Metabolites in Saccharomyces cerevisiae wild type, atg3 and atg32 null cells grown at 30 °C or 37 °C

Budding yeast cells were grown to logarithmic phase in YPGE medium at a normal 30 °C or a heat-stress 37 °C. YPGE contains glycerol and ethanol as carbon sources, which forces respiratory growth. The cells were wild type, lacking Atg3 (needed to attach Atg8 to membranes and so for autophagy in general), or lacking Atg32 (the mitochondrial outer-membrane receptor needed specifically for mitophagy). Small polar metabolites were measured by gas chromatography–time-of-flight mass spectrometry.

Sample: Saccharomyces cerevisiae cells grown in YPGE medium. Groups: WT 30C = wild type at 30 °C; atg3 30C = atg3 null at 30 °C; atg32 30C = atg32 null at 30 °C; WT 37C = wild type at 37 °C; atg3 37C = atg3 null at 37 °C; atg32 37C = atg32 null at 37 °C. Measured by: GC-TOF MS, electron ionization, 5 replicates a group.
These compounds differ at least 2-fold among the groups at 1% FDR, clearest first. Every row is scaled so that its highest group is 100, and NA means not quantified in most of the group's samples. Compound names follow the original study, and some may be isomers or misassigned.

molecule	WT 30C	atg3 30C	atg32 30C	WT 37C	atg3 37C	atg32 37C
Orotic acid	62	84	100	11	16	17
Allothreonine	100	66	60	13	22	30
2-Hydroxyglutaric acid	35	31	50	66	100	97
Citric acid	28	44	39	58	89	100
Glycerol 3-phosphate	40	38	50	60	81	100
myo-Inositol	61	46	58	61	85	100

Orotic acid, a pyrimidine synthesis intermediate, falls sharply at 37 °C in every genotype, and allothreonine also drops at the higher temperature. Citric acid, 2-hydroxyglutaric acid and glycerol 3-phosphate run higher at 37 °C, most of all in the two autophagy mutants. myo-Inositol rises at 37 °C only in the mutants.